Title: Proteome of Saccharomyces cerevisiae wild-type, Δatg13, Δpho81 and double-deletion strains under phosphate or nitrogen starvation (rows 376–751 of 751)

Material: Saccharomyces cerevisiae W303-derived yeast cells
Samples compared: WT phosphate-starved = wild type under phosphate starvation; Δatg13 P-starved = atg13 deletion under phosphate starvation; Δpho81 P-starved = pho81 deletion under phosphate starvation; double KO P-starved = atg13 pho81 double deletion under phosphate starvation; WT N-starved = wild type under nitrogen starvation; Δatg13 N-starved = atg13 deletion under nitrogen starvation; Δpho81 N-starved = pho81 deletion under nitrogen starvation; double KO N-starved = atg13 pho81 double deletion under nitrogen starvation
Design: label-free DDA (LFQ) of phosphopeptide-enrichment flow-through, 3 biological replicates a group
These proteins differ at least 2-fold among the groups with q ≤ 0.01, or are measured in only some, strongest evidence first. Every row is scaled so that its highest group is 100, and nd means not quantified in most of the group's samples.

gene name	WT phosphate-starved	Δatg13 P-starved	Δpho81 P-starved	double KO P-starved	WT N-starved	Δatg13 N-starved	Δpho81 N-starved	double KO N-starved
THR1	49	51	70	74	94	97	99	100
EMG1	44	45	52	53	78	94	77	100
OPI10	100	96	77	80	64	45	58	43
MHP1	96	100	77	83	59	45	59	45
EMP46	95	86	76	79	76	39	100	39
TOM5	39	51	57	56	94	100	86	90
CCW14	96	55	57	47	100	28	49	28
NOP4	47	38	66	57	81	74	100	68
TRP4	50	45	69	64	88	93	100	93
CHA1	94	100	30	46	58	56	49	66
VNX1	97	100	65	63	58	45	62	51
IMP2'	100	92	67	72	66	45	41	42
RPL34A/RPL34B	35	35	40	38	67	98	93	100
TRR2	100	97	86	85	62	39	56	39
TIM23	49	52	64	55	77	100	95	100
CBF1	100	83	34	36	32	27	27	25
CRH1	63	54	57	49	100	40	70	41
OTU1	83	85	95	100	66	50	50	44
MRP8	100	83	77	73	58	40	44	39
TFA2	72	78	99	100	38	49	57	46
EMI2	82	88	97	100	45	49	49	46
SOK1	91	100	95	95	76	42	79	47
GLN1	47	50	59	58	87	84	100	79
TPI1	93	92	100	92	44	46	40	43
SRX1	73	84	37	45	100	33	62	41
ARO8	45	46	68	68	98	91	100	89
COX9	83	97	49	100	77	54	34	57
SOD2	85	100	88	77	53	41	37	40
LOT6	96	92	100	96	55	50	53	48
ASP1	49	51	59	59	78	100	79	99
RTK1	53	59	100	96	69	41	67	44
PNS1	100	84	nd	nd	82	31	58	28
PTK2	98	100	68	69	65	49	62	48
RPS1A	49	47	55	47	82	100	88	94
YBL086C	95	100	89	92	73	43	62	46
AYR1	100	97	77	73	57	48	53	48
RPS7A	43	43	50	49	67	100	85	99
NTH1	100	94	73	77	71	47	66	47
PET10	98	100	61	61	83	47	99	46
ALT1	39	39	43	37	70	44	100	46
YHR020W	51	49	66	62	75	100	84	100
GPD2	91	90	100	93	48	55	58	51
YPR010C-A	76	93	91	100	84	51	48	40
MRPL15	39	44	52	56	67	100	89	90
ZRC1	76	77	100	68	30	27	39	27
RPS15	44	46	58	49	63	100	89	90
CPA1	45	46	99	100	53	73	58	76
BAT2	50	50	100	89	75	56	98	58
TRX1	99	100	56	56	68	45	63	45
CIT1	85	89	93	100	54	52	50	52
IES3	100	77	83	76	44	32	28	43
PIN3	85	82	89	100	69	47	61	48
TDA10	89	100	83	70	58	46	60	41
TRM7	45	54	58	56	63	100	69	88
SRP40	41	48	73	66	64	100	79	98
RPL17B	48	46	49	47	81	99	82	100
ISN1	100	98	57	62	63	54	54	50
QCR6	95	98	100	97	54	45	47	30
ROK1	39	48	59	55	68	97	91	100
ATH1	100	90	39	36	47	nd	24	nd
ADH4	39	35	65	62	62	68	66	100
AIM46	80	85	100	98	47	46	48	51
DSE4	100	79	56	59	87	43	59	40
RPL22A	46	49	51	49	69	100	62	84
YER079W	88	72	59	55	100	44	62	42
GLG1	78	100	77	71	68	38	71	41
DBP2	46	46	61	63	73	100	75	97
GSC2	94	98	93	100	78	49	81	53
MET1	nd	nd	33	36	100	68	84	62
RPL24B	31	27	33	29	77	100	93	96
ERV2	97	100	64	66	24	35	37	44
TAT1	71	57	100	96	32	54	36	58
CTS1	94	100	50	60	79	35	54	34
YLR257W	65	65	57	54	100	50	83	46
NTE1	nd	50	57	37	72	95	100	95
GDH1	48	53	93	85	84	97	86	100
GCV3	75	77	100	98	71	37	64	41
TAD1	76	85	100	91	52	35	39	44
RPB10	100	74	85	68	49	37	37	40
ICS2	97	100	35	45	nd	nd	nd	nd
YDL144C	97	85	98	100	56	46	55	54
NRK1	42	45	79	81	100	77	100	86
HXT3	59	55	100	92	52	45	58	46
KEL3	45	56	57	60	73	96	66	100
CBP4	84	100	83	76	45	48	68	62
MRPL3	49	49	60	55	72	100	86	97
IBA57	40	38	41	57	73	100	78	92
VAR1	43	62	90	74	77	100	95	98
SNU13	45	48	64	67	65	100	74	99
VBA1	46	41	46	38	100	41	77	38
LSP1	100	100	72	77	83	54	80	50
VID28	72	64	100	85	59	34	58	40
ERR1/ERR2/ERR3	98	100	45	46	nd	nd	nd	nd
RBL2	81	72	61	60	100	38	55	39
PKP1	89	91	82	75	100	50	89	47
SMC3	45	32	37	30	90	100	94	99
XDJ1	61	71	100	81	44	49	54	52
RPS23B/RPS23A	42	49	65	58	52	100	70	88
RPL25	44	50	62	55	60	100	70	93
LOC1	60	58	52	47	65	100	92	96
ILV2	44	45	89	84	80	60	100	62
RET2	90	100	79	79	47	53	50	49
MDM35	100	92	90	90	77	50	64	40
YDR248C	100	93	79	83	59	50	50	54
MRPS28	49	47	57	63	69	100	83	98
PWP2	49	50	56	61	70	93	79	100
RFS1	100	92	60	61	62	46	65	49
ROD1	73	71	49	46	96	65	100	63
HEM13	64	60	78	82	69	85	43	100
RPS5	49	55	61	60	91	98	86	100
RPL35B/RPL35A	48	49	52	48	71	100	84	99
BRE2	40	37	22	24	100	37	52	42
COQ11	60	55	50	52	100	76	95	78
YPR098C	87	100	86	68	46	45	50	35
NVJ1	100	93	66	73	69	49	59	43
GPI11	66	nd	100	79	41	41	nd	30
LAA1	nd	61	39	43	87	100	75	99
TVP18	85	100	57	60	37	36	49	32
ATG3	100	94	70	77	38	60	47	55
MCD4	56	54	41	58	76	79	59	100
MXR1	45	42	52	49	100	72	79	71
YCL012C	96	77	45	44	100	57	88	53
MPS3	50	54	32	36	100	51	61	42
COX4	77	75	82	100	63	52	50	47
SDH4	90	84	100	98	69	36	47	36
PXP2	47	51	71	71	84	71	100	72
YLR001C	98	85	70	77	96	52	100	49
QCR8	100	92	95	95	63	55	53	42
BNA1	46	49	96	97	100	57	90	54
FLC2	75	67	53	49	100	65	93	59
NCB2	92	100	97	91	63	36	50	41
IDH1	95	100	93	95	51	53	49	46
BMS1	46	43	56	60	73	96	80	100
RPL43B/RPL43A	37	41	46	40	52	100	70	96
ZTA1	83	85	74	63	100	59	93	48
HUB1	98	100	53	61	64	43	44	46
NPC2	100	43	32	29	65	18	24	16
CAF20	100	100	96	100	53	61	81	34
YPD1	100	86	76	78	89	42	61	39
PAR32	80	84	100	97	62	45	56	59
GTT2	47	45	84	100	nd	nd	nd	nd
UBC5	68	71	48	45	70	43	100	48
RPS1B	57	48	49	49	68	100	81	83
NCE102	100	90	68	51	72	45	75	41
ATF2	nd	25	35	34	nd	100	69	100
YSC84	100	97	83	81	57	41	49	47
YBR241C	94	100	60	49	32	nd	38	nd
YLR108C	57	72	100	87	29	33	36	nd
OXR1	84	100	73	79	58	43	55	45
REE1	51	47	86	84	63	100	97	91
RIB1	99	84	80	80	100	49	95	47
DAS2	nd	36	50	68	93	100	91	96
STF2	100	90	43	40	26	20	38	17
RPL39	46	45	47	45	77	92	84	100
ARG3	45	46	75	73	100	92	81	91
MOG1	100	94	81	84	49	52	48	51
ARA2	100	100	83	86	83	31	48	50
GPC1	51	45	nd	41	100	60	93	81
TES1	87	100	70	68	65	44	62	48
NSG2	100	91	72	70	69	53	55	49
RPL11B/RPL11A	49	53	55	53	76	100	85	99
FAA2	52	44	28	nd	100	58	74	73
PST2	100	96	77	78	56	54	54	46
MIG1	71	77	52	48	100	80	89	79
DAL3	45	46	58	51	83	86	88	100
MYO4	63	52	47	42	70	93	100	83
PCL7	nd	nd	41	nd	100	56	99	46
ZRT1	37	39	97	100	34	44	35	55
HEF3	57	63	41	41	46	93	59	100
MSC3	100	92	87	77	84	46	78	51
TRM8	58	50	68	66	67	100	81	97
LEE1	46	46	nd	nd	45	98	67	100
GOR1	100	91	75	85	68	51	47	49
SLO1	100	63	40	46	96	65	83	58
YCP4	96	100	67	69	61	52	60	49
AGP1	93	100	93	83	65	39	54	47
MRP21	48	50	48	58	57	82	91	100
TMA17	100	94	67	76	99	43	57	42
YGL185C	100	75	58	55	59	50	44	52
RPL42B/RPL42A	45	43	47	45	44	100	91	95
TGL3	67	63	46	52	99	67	100	64
PGD1	71	56	50	55	100	50	78	49
ISC1	48	48	54	56	60	96	75	100
YKL107W	100	91	39	40	nd	nd	nd	nd
CYC3	68	85	88	100	42	60	57	57
YJR085C	100	97	69	88	35	40	40	43
COA6	100	98	80	84	62	47	67	66
SPT2	90	80	97	100	50	40	36	54
EXO70	80	64	48	60	100	83	100	87
CHO1	70	68	100	90	45	44	54	53
YLR361C-A	87	100	92	89	38	47	52	46
BOL3	62	67	81	100	65	51	47	44
YOR289W	100	100	77	75	87	48	71	48
MED2	100	94	83	91	65	51	69	43
VHS2	86	100	99	91	71	46	62	45
MIC10	66	75	92	100	50	57	53	57
APJ1	91	100	90	82	45	42	46	nd
LAG2	49	47	55	58	89	63	100	68
UBX3	83	100	77	83	75	49	62	35
PIN4	100	84	74	83	57	47	53	56
ELO2	100	74	85	45	22	57	50	nd
YNR040W	49	53	62	71	64	93	76	100
SLM4	72	64	62	67	100	49	68	51
RBA50	45	56	64	70	87	100	91	98
RPL1B/RPL1A	50	49	53	46	82	100	83	91
YMR310C	74	45	52	58	71	100	70	92
MRM1	53	46	65	56	67	93	100	87
UGA4	nd	nd	nd	nd	49	93	64	100
INO1	34	33	41	46	58	72	39	100
AIM36	48	49	51	45	74	90	86	100
TRZ1	42	53	66	75	95	100	94	100
KAP114	59	54	54	49	89	100	82	94
RKM4	41	44	48	54	77	89	87	100
YHL017W	100	92	97	89	nd	46	56	nd
REF2	57	57	55	45	100	81	85	87
AIM3	84	100	95	84	71	52	74	50
RPS14B	46	46	52	46	77	100	85	93
RAD3	nd	76	49	37	86	96	88	100
MSO1	93	100	89	90	51	54	64	48
RIM2	53	49	54	55	56	100	79	86
CDC19	100	96	94	90	49	64	52	59
YIP5	92	97	93	100	51	54	54	49
ECM25	46	53	52	52	75	81	68	100
TRM9	46	57	72	57	78	100	96	96
ALG8	50	nd	43	45	nd	87	100	98
RPP1B	37	40	34	35	100	65	58	79
HPA3	100	84	98	76	49	65	57	62
RSC2	79	42	63	65	84	100	98	87
SSK2	100	82	100	86	61	44	69	46
FUN19	78	72	41	41	94	53	100	55
GRX4	66	72	91	100	46	70	46	61
SNX41	100	93	80	83	49	43	54	49
EMA19	51	48	55	57	80	95	92	100
INP51	100	97	62	60	47	32	31	38
RPL37A	40	43	46	39	69	100	87	73
UMP1	59	52	72	100	46	nd	nd	nd
TSR2	52	49	62	52	74	100	80	90
SGF73	100	99	97	74	44	39	75	44
VHC1	nd	nd	59	43	100	50	85	51
KSP1	69	65	100	98	56	46	56	48
JIP5	61	47	57	59	59	100	64	92
ATG40	33	100	nd	35	nd	nd	nd	nd
RAD52	86	86	87	100	58	46	49	53
UTP23	60	49	64	62	94	98	100	92
AIM2	98	100	85	85	70	47	61	46
NAM8	96	90	100	97	66	47	84	61
MSN4	100	76	92	74	56	39	50	47
LCL2	48	54	60	67	100	88	54	89
RHO4	55	73	100	91	31	40	49	nd
GUT1	94	100	83	74	82	52	56	34
YIL002W-A	86	70	100	94	57	44	45	45
MEH1	100	69	54	42	54	42	40	49
YPK3	100	88	68	75	53	55	40	52
COX19	87	68	52	52	100	45	66	57
YPR172W	100	91	81	76	69	51	52	47
GLC8	100	84	80	79	63	41	48	41
LEU2	nd	93	68	63	62	44	100	44
SSM4	49	69	63	66	77	99	91	100
YCR087C-A	44	52	72	74	69	88	76	100
GCD10	48	55	63	62	65	94	84	100
RUB1	100	95	61	74	75	57	52	49
MRPL31	49	58	61	64	66	100	85	97
YPQ1	47	56	54	51	98	88	100	88
FPR4	57	47	57	54	70	89	63	100
GAS5	87	95	91	100	60	51	45	45
RPF1	56	49	60	50	100	75	67	85
TRM13	nd	nd	nd	nd	100	30	47	52
YJL049W	100	98	75	84	45	72	57	67
UBP5	nd	nd	nd	nd	100	48	61	57
ARL3	49	40	46	71	53	100	61	50
YAP1	95	77	74	90	100	nd	44	nd
RPS29A	58	56	66	54	47	100	96	95
YRO2	100	86	90	77	45	57	77	43
TPO2	nd	nd	100	94	56	74	43	82
RPP1A	45	45	53	59	42	100	59	81
CAC2	86	100	58	93	49	39	67	29
ATX1	88	100	nd	nd	45	40	nd	37
CPR5	100	90	80	82	57	52	49	57
DPP1	79	66	43	46	100	52	87	43
PRC1	100	96	68	76	80	54	79	49
MKS1	100	88	87	79	56	48	71	48
UBX6	73	72	96	100	nd	nd	45	nd
CSN12	50	50	43	47	92	80	100	87
MED11	82	67	86	100	71	44	51	66
YLR173W	94	100	73	72	88	47	83	61
LAM4	100	89	70	64	84	47	70	47
OM14	86	97	100	86	66	53	43	47
CPD1	50	64	45	52	69	79	100	74
PPE1	100	nd	nd	nd	nd	32	nd	nd
YNR065C/VTH2/VTH1	52	45	63	48	96	74	100	82
TMA16	56	60	100	70	47	nd	nd	nd
SRB4	75	48	58	64	100	86	94	81
VBA4	52	47	56	48	100	88	88	92
SSO1	100	82	72	68	93	54	71	49
HSK3	70	83	50	54	100	70	62	62
FZO1	100	84	78	68	75	44	91	69
CUS1	55	58	47	51	70	86	100	80
PNO1	47	58	71	66	82	70	100	71
ATG22	nd	nd	nd	nd	100	nd	96	38
SSK1	84	100	84	86	54	48	64	55
MED8	70	48	55	nd	66	61	100	69
IDP2	65	54	54	69	100	nd	61	nd
KAP122	53	45	48	43	67	92	75	100
OSH3	71	62	100	99	nd	68	47	80
SCM4	69	70	55	49	84	70	100	78
DAL2	nd	nd	nd	nd	55	99	78	100
NGL2	53	45	58	56	65	87	71	100
YGR127W	98	100	56	64	61	46	46	nd
RCM1	59	63	44	59	70	100	72	96
SPC19	100	68	57	63	66	49	53	53
HEM1	40	58	81	100	nd	nd	28	nd
MRPL38	49	56	67	63	69	100	81	97
YJR149W	63	72	67	79	100	45	38	47
SKP2	45	nd	nd	57	80	65	100	62
SDH3	74	77	88	100	nd	nd	60	nd
RPS6B/RPS6A	50	49	59	56	79	100	88	96
OPI1	59	63	100	84	46	63	53	73
PIB2	83	78	88	100	56	53	50	57
SPT4	100	86	73	74	72	58	50	48
ASM4	79	100	67	91	46	58	56	52
NOP8	50	45	60	61	93	100	92	89
PER33	72	85	80	95	40	78	100	75
DOG2/DOG1	55	49	55	54	69	82	56	100
SIL1	50	55	53	66	65	73	46	100
GPN3	75	86	100	91	78	86	49	87
IRC15	100	91	91	67	100	nd	79	46
ISU2	79	nd	nd	nd	78	47	100	67
SAM3	nd	nd	100	94	nd	46	nd	51
BEM4	47	56	61	62	100	56	65	62
ISU1	64	76	nd	nd	100	53	62	42
MET16	nd	nd	76	72	99	58	100	66
CWC27	75	82	100	70	72	49	75	65
ITC1	68	100	68	53	59	57	82	47
ISA2	73	71	100	92	nd	67	48	47
RPS29B	55	56	66	55	50	100	82	64
TRP1	nd	nd	62	100	nd	nd	73	73
HXT1	91	96	100	88	69	48	72	64
GIP2	100	80	nd	nd	53	nd	48	nd
YJL133C-A	72	65	100	84	66	nd	48	nd
EXP1	48	58	73	67	100	90	91	84
DUR3	nd	nd	nd	nd	100	57	96	64
MOT3	58	55	47	47	100	72	76	81
WAR1	nd	nd	nd	nd	80	49	100	52
RKM5	93	92	78	74	97	72	100	49
PKH1	95	100	63	57	74	50	81	68
GPB2	92	90	nd	nd	84	nd	100	49
YBR126W-A	95	100	80	67	nd	nd	nd	nd
MUM2	100	89	nd	85	82	49	90	nd
PPZ2	60	63	66	74	58	49	100	nd
RPP2B	51	50	54	53	75	100	75	93
LAM1	nd	nd	nd	nd	100	nd	48	nd
GRX6	100	60	62	52	60	nd	54	nd
ECM15	86	100	63	75	nd	nd	nd	nd
MSR1	nd	nd	100	nd	nd	63	70	59
MCP2	84	84	98	100	nd	86	65	89
SSS1	nd	nd	95	nd	nd	nd	50	100
RGP1	77	71	74	100	nd	59	55	62
GRX8	nd	nd	nd	62	nd	93	100	84
ATP18	nd	nd	nd	nd	100	nd	68	69
IRC5	99	100	70	67	nd	nd	nd	nd
PSR1	87	100	97	96	75	nd	nd	nd
EPT1	nd	nd	nd	nd	81	100	88	100
FUN14	100	77	76	82	nd	nd	nd	nd
RTT107	nd	84	100	nd	nd	87	79	91
NOP15	nd	nd	nd	100	nd	91	nd	77
EGO2	84	85	85	84	100	71	nd	nd
GEA1	nd	80	nd	nd	98	100	99	93
DCG1	nd	nd	nd	nd	100	85	93	75
RFX1	84	nd	68	nd	nd	100	nd	nd
YPL245W	nd	nd	nd	nd	100	87	77	87
LRE1	89	94	100	82	nd	nd	nd	nd
ZRT3	nd	nd	nd	nd	92	93	94	100
KRE9	100	nd	91	89	nd	nd	nd	nd
GIT1	100	94	nd	nd	nd	nd	nd	nd
INH1	100	nd	nd	nd	nd	nd	nd	nd
PHO90	nd	nd	nd	nd	nd	nd	nd	100